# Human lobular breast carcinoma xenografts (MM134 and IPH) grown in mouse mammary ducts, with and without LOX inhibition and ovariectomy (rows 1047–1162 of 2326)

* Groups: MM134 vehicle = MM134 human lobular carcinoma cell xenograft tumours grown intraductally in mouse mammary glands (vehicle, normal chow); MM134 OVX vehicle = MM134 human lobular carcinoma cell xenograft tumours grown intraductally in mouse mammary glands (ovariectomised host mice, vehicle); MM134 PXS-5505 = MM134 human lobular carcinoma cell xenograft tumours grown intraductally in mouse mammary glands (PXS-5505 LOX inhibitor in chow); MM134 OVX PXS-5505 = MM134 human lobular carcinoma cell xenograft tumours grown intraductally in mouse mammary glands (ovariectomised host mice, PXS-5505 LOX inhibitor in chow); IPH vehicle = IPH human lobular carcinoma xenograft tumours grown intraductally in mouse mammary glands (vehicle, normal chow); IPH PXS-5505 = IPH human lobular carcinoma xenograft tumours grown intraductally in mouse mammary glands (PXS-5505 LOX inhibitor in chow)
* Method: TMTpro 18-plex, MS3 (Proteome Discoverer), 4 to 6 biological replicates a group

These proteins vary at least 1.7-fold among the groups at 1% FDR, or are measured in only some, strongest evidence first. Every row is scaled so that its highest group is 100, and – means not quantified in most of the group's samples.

| Gene | Protein name | Organism | MM134 vehicle | MM134 OVX vehicle | MM134 PXS-5505 | MM134 OVX PXS-5505 | IPH vehicle | IPH PXS-5505 |
| --- | --- | --- | --- | --- | --- | --- | --- | --- |
| CHMP2A | Charged multivesicular body protein 2a | Homo sapiens | 64 | 47 | 43 | 49 | 90 | 100 |
| ABCG1 | ATP-binding cassette sub-family G member 1 | Homo sapiens | 100 | 89 | 68 | 77 | 27 | 30 |
| REXO2 | Oligoribonuclease, mitochondrial | Homo sapiens | 47 | 33 | 44 | 34 | 95 | 100 |
| Ltbp2 | Latent-transforming growth factor beta-binding protein 2 | Mus musculus | 100 | 30 | 54 | 37 | 61 | 57 |
| CDC42EP3 | Cdc42 effector protein 3 | Homo sapiens | 100 | 88 | 91 | 80 | 35 | 47 |
| NFATC2IP | NFATC2-interacting protein | Homo sapiens | 100 | 70 | 81 | 64 | 47 | 34 |
| DNAJC17 | DnaJ homolog subfamily C member 17 | Homo sapiens | 100 | 85 | 80 | 83 | 34 | 32 |
| DNAJC8 | DnaJ homolog subfamily C member 8 | Homo sapiens | 100 | 90 | 97 | 98 | 47 | 45 |
| C1orf52 | UPF0690 protein C1orf52 | Homo sapiens | 100 | 71 | 95 | 78 | 39 | 37 |
| SZRD1 | SUZ RNA-binding domain-containing | Homo sapiens | 93 | 86 | 99 | 100 | 44 | 43 |
| PITHD1 | PITH domain-containing protein 1 | Homo sapiens | 65 | 83 | 87 | 100 | 37 | 39 |
| IGF2R | Cation-independent mannose-6-phosphate receptor | Homo sapiens | 48 | 38 | 45 | 37 | 100 | 88 |
| ST14 | Suppressor of tumorigenicity 14 protein | Homo sapiens | 44 | 30 | 27 | 28 | 100 | 94 |
| SUFU | Suppressor of fused homolog | Homo sapiens | 100 | 98 | 88 | 99 | 46 | 40 |
| C9 | Complement component C9 | Mus musculus | 55 | 100 | 55 | 77 | 33 | 29 |
| INPP5K | Inositol polyphosphate 5-phosphatase K | Homo sapiens | 44 | 49 | 51 | 60 | 100 | 96 |
| PGLS | 6-phosphogluconolactonase | Homo sapiens | 60 | 51 | 48 | 49 | 100 | 96 |
| Vav1 | Proto-oncogene vav | Mus musculus | 44 | 47 | 42 | 36 | 90 | 100 |
| HSPH1 | Heat shock protein 105 kDa | Homo sapiens | 47 | 39 | 43 | 40 | 100 | 79 |
| Cnbp | CCHC-type zinc finger nucleic acid binding protein | Mus musculus | 86 | 84 | 91 | 100 | 48 | 38 |
| AFG1L | AFG1-like ATPase | Homo sapiens | 30 | 42 | 30 | 35 | 98 | 100 |
| CAST | Calpastatin | Homo sapiens | 55 | 49 | 41 | 51 | 100 | 96 |
| PARP1 | Poly [ADP-ribose] polymerase 1 | Homo sapiens | 100 | 73 | 90 | 81 | 42 | 42 |
| OS9 | Protein OS-9 | Homo sapiens | 50 | 42 | 48 | 43 | 100 | 88 |
| Ube2s | Ubiquitin-conjugating enzyme E2 S | Mus musculus | 84 | 45 | 70 | 38 | 100 | 100 |
| GNS | N-acetylglucosamine-6-sulfatase | Homo sapiens | 57 | 50 | 41 | 47 | 97 | 100 |
| XPO5 | Exportin-5 | Homo sapiens | 41 | 27 | 39 | 28 | 100 | 87 |
| PTER | N-acetyltaurine hydrolase | Homo sapiens | 50 | 57 | 40 | 54 | 100 | 98 |
| MFSD10 | Major facilitator superfamily domain-containing protein 10 | Homo sapiens | 35 | 34 | 32 | 27 | 90 | 100 |
| RANBP1 | Ran-specific GTPase-activating protein | Homo sapiens | 100 | 75 | 94 | 82 | 44 | 46 |
| PDSS2 | All trans-polyprenyl-diphosphate synthase PDSS2 | Homo sapiens | 37 | 40 | 29 | 38 | 100 | 92 |
| PIP4P1 | Type 1 phosphatidylinositol 4,5-bisphosphate 4-phosphatase | Homo sapiens | 28 | 23 | 29 | 26 | 100 | 93 |
| PLXND1 | Plexin-D1 | Homo sapiens | 63 | 100 | 62 | 79 | 33 | 34 |
| RPN2 | Dolichyl-diphosphooligosaccharide--protein glycosyltransferase subunit 2 | Homo sapiens | 34 | 32 | 36 | 30 | 100 | 84 |
| GPC4 | Glypican-4 | Homo sapiens | 40 | 49 | 38 | 49 | 96 | 100 |
| USF2 | Upstream stimulatory factor 2 | Homo sapiens | 100 | 58 | 84 | 66 | 34 | 34 |
| POLD3 | DNA polymerase delta subunit 3 | Homo sapiens | 100 | 35 | 54 | 34 | 17 | 17 |
| PDAP1 | 28 kDa heat- and acid-stable phosphoprotein | Homo sapiens | 72 | 43 | 48 | 40 | 93 | 100 |
| DSC2 | Desmocollin-2 | Homo sapiens | 48 | 48 | 41 | 43 | 100 | 92 |
| RTN1 | Reticulon-1 | Homo sapiens | 74 | 99 | 71 | 100 | 35 | 36 |
| Fam241a | Uncharacterized protein FAM241A | Mus musculus | 45 | 96 | 60 | 100 | 28 | 18 |
| Vdac2 | Non-selective voltage-gated ion channel VDAC2 | Mus musculus | 59 | 87 | 71 | 100 | 40 | 35 |
| PGGT1B | Geranylgeranyl transferase type-1 subunit beta | Homo sapiens | 39 | 38 | 41 | 37 | 100 | 97 |
| CWC27 | Spliceosome-associated protein CWC27 homolog | Homo sapiens | 100 | 75 | 93 | 93 | 45 | 43 |
| TRIP12 | E3 ubiquitin-protein ligase TRIP12 | Homo sapiens | 31 | 24 | 30 | 23 | 100 | 86 |
| NAPG | Gamma-soluble NSF attachment protein | Homo sapiens | 46 | 50 | 49 | 55 | 100 | 97 |
| Dock2 | Dedicator of cytokinesis protein 2 | Mus musculus | 28 | 40 | 36 | 32 | 100 | 86 |
| ATP5F1A | ATP synthase F(1) complex subunit alpha, mitochondrial | Homo sapiens | 100 | 98 | 76 | 62 | 47 | 36 |
| GAK | Cyclin-G-associated kinase | Homo sapiens | 39 | 37 | 39 | 31 | 100 | 95 |
| ALDH6A1 | Methylmalonate-semialdehyde/malonate-semialdehyde dehydrogenase [acylating], mitochondrial | Homo sapiens | 100 | 92 | 75 | 81 | 39 | 39 |
| ELAVL1 | ELAV-like protein 1 | Homo sapiens | 81 | 85 | 84 | 100 | 48 | 39 |
| MTM1 | Myotubularin | Homo sapiens | 50 | 51 | 42 | 48 | 96 | 100 |
| ALDH4A1 | Delta-1-pyrroline-5-carboxylate dehydrogenase, mitochondrial | Homo sapiens | 76 | 100 | 60 | 93 | 43 | 45 |
| INF2 | Inverted formin-2 | Homo sapiens | 50 | 29 | 32 | 29 | 100 | 92 |
| Stxbp5 | Syntaxin-binding protein 5 | Mus musculus | 48 | 100 | 53 | 78 | 30 | 32 |
| NDE1 | Nuclear distribution protein nudE homolog 1 | Homo sapiens | 56 | 40 | 52 | 40 | 100 | 94 |
| PRR36 | Proline-rich protein 36 | Homo sapiens | 100 | 79 | 60 | 82 | 47 | 38 |
| ARPC1B | Actin-related protein 2/3 complex subunit 1B | Homo sapiens | 36 | 35 | 37 | 38 | 100 | 76 |
| Pdxdc1 | Pyridoxal-dependent decarboxylase domain-containing protein 1 | Mus musculus | 30 | 42 | 41 | 51 | 82 | 100 |
| MAN2B2 | Epididymis-specific alpha-mannosidase | Homo sapiens | 51 | 48 | 46 | 49 | 100 | 95 |
| ANKS1A | Ankyrin repeat and SAM domain-containing protein 1A | Homo sapiens | 55 | 41 | 42 | 41 | 100 | 83 |
| MAN2A1 | Alpha-mannosidase 2 | Homo sapiens | 38 | 38 | 41 | 33 | 98 | 100 |
| Qrich1 | Transcriptional regulator QRICH1 | Mus musculus | 100 | 91 | 91 | 88 | 52 | 45 |
| ARHGEF11 | Rho guanine nucleotide exchange factor 11 | Homo sapiens | 44 | 45 | 36 | 36 | 100 | 86 |
| DNAJC2 | DnaJ homolog subfamily C member 2 | Homo sapiens | 46 | 41 | 49 | 46 | 100 | 83 |
| Usp14 | Ubiquitin carboxyl-terminal hydrolase 14 | Mus musculus | 21 | 28 | 31 | 26 | 100 | 71 |
| SS18L2 | SS18-like protein 2 | Homo sapiens | 100 | 85 | 99 | 98 | 55 | 33 |
| ATF7IP | Activating transcription factor 7-interacting protein 1 | Homo sapiens | 100 | 63 | 68 | 56 | 38 | 31 |
| CAPNS1 | Calpain small subunit 1 | Homo sapiens | 27 | 29 | 33 | 28 | 75 | 100 |
| ABAT | 4-aminobutyrate aminotransferase, mitochondrial | Homo sapiens | 50 | 46 | 40 | 42 | 100 | 98 |
| PMM1 | Phosphomannomutase 1 | Homo sapiens | 99 | 76 | 100 | 71 | 42 | 40 |
| GCC1 | GRIP and coiled-coil domain-containing protein 1 | Homo sapiens | 45 | 49 | 40 | 48 | 100 | 94 |
| PPP1R13L | RelA-associated inhibitor | Homo sapiens | 53 | 43 | 46 | 46 | 100 | 95 |
| SIRT3 | NAD-dependent protein deacetylase sirtuin-3, mitochondrial | Homo sapiens | 99 | 100 | 89 | 94 | 43 | 48 |
| ABHD16A | Phosphatidylserine lipase ABHD16A | Homo sapiens | 31 | 39 | 38 | 35 | 100 | 88 |
| UNG | Uracil-DNA glycosylase | Homo sapiens | 95 | 100 | 81 | 93 | 46 | 50 |
| BLVRA | Biliverdin reductase A | Homo sapiens | 45 | 45 | 37 | 43 | 100 | 83 |
| GHDC | GH3 domain-containing protein | Homo sapiens | 40 | 35 | 28 | 31 | 100 | 97 |
| Mfap2 | Microfibrillar-associated protein 2 | Mus musculus | 45 | 95 | 100 | 73 | 31 | 26 |
| NDUFAF4 | NADH dehydrogenase [ubiquinone] 1 alpha subcomplex assembly factor 4 | Homo sapiens | 43 | 43 | 46 | 51 | 100 | 83 |
| CLIP1 | CAP-Gly domain-containing linker protein 1 | Homo sapiens | 45 | 53 | 40 | 50 | 99 | 100 |
| ANO10 | Anoctamin-10 | Homo sapiens | 31 | 33 | 29 | 23 | 100 | 88 |
| RTCA | RNA 3'-terminal phosphate cyclase | Homo sapiens | 29 | 35 | 29 | 34 | 100 | 89 |
| MYO18A | Unconventional myosin-XVIIIa | Homo sapiens | 35 | 31 | 36 | 31 | 100 | 94 |
| RIPK1 | Receptor-interacting serine/threonine-protein kinase 1 | Homo sapiens | 40 | 38 | 38 | 36 | 100 | 92 |
| FAM241A | Uncharacterized protein FAM241A | Homo sapiens | 51 | 53 | 46 | 55 | 87 | 100 |
| TSPAN31 | Tetraspanin-31 | Homo sapiens | 32 | 20 | 15 | 18 | 100 | 71 |
| ITGAE | Integrin alpha-E | Homo sapiens | 36 | 35 | 31 | 35 | 100 | 88 |
| CAP2 | Adenylyl cyclase-associated protein 2 | Homo sapiens | 100 | 67 | 82 | 64 | 41 | 39 |
| BBS7 | BBSome complex member BBS7 | Homo sapiens | 88 | 100 | 82 | 97 | 40 | 40 |
| VTI1B | Vesicle transport through interaction with t-SNAREs homolog 1B | Homo sapiens | 60 | 40 | 40 | 46 | 100 | 98 |
| GLUD1 | Glutamate dehydrogenase 1, mitochondrial | Homo sapiens | 90 | 64 | 83 | 100 | 38 | 30 |
| PAFAH2 | Platelet-activating factor acetylhydrolase 2, cytoplasmic | Homo sapiens | 39 | 47 | 43 | 42 | 100 | 86 |
| SVIP | Small VCP/p97-interacting protein | Homo sapiens | 93 | 100 | 92 | 99 | 39 | 48 |
| STOML2 | Stomatin-like protein 2, mitochondrial | Homo sapiens | 100 | 91 | 88 | 91 | 53 | 47 |
| SKP1 | S-phase kinase-associated protein 1 | Homo sapiens | 97 | 96 | 91 | 100 | 49 | 46 |
| EPB41 | Protein 4.1 | Homo sapiens | 100 | 67 | 89 | 74 | 37 | 33 |
| HMGN5 | High mobility group nucleosome-binding domain-containing protein 5 | Homo sapiens | 93 | 96 | 93 | 100 | 45 | 47 |
| Stx1a | Syntaxin-1A | Mus musculus | 100 | 68 | 87 | 79 | 27 | 31 |
| RBSN | Rabenosyn-5 | Homo sapiens | 46 | 47 | 58 | 49 | 100 | 87 |
| EIF4A1 | Eukaryotic initiation factor 4A-I | Homo sapiens | 42 | 42 | 51 | 43 | 100 | 86 |
| UQCC2 | Ubiquinol-cytochrome c reductase complex assembly factor 2 | Homo sapiens | 52 | 55 | 47 | 60 | 100 | 98 |
| PGP | Glycerol-3-phosphate phosphatase | Homo sapiens | 64 | 36 | 44 | 33 | 100 | 87 |
| Rab31 | Ras-related protein Rab-31 | Mus musculus | 45 | 39 | 48 | 40 | 90 | 100 |
| LARP1 | La-related protein 1 | Homo sapiens | 55 | 30 | 40 | 31 | 100 | 84 |
| SIRT1 | NAD-dependent protein deacetylase sirtuin-1 | Homo sapiens | 97 | 95 | 85 | 100 | 45 | 43 |
| SNX8 | Sorting nexin-8 | Homo sapiens | 41 | 42 | 40 | 35 | 100 | 93 |
| HMGCS2 | Hydroxymethylglutaryl-CoA synthase, mitochondrial | Homo sapiens | 94 | 97 | 100 | 64 | 42 | 31 |
| FAM3C | Protein FAM3C | Homo sapiens | 54 | 48 | 51 | 51 | 92 | 100 |
| CEP131 | Centrosomal protein of 131 kDa | Homo sapiens | 94 | 100 | 86 | 99 | 43 | 40 |
| CHCHD2 | Coiled-coil-helix-coiled-coil-helix domain-containing protein 2 | Homo sapiens | 44 | 53 | 32 | 39 | 100 | 87 |
| TEX264 | Testis-expressed protein 264 | Homo sapiens | 53 | 44 | 46 | 44 | 89 | 100 |
| Tapbp | Tapasin | Mus musculus | 63 | 99 | 84 | 100 | 29 | 22 |
| NCAPG2 | Condensin-2 complex subunit G2 | Homo sapiens | 97 | 59 | 100 | 69 | 31 | 37 |
| IRF6 | Interferon regulatory factor 6 | Homo sapiens | 51 | 49 | 47 | 49 | 100 | 96 |
| GPC1 | Glypican-1 | Homo sapiens | 95 | 88 | 99 | 100 | 43 | 46 |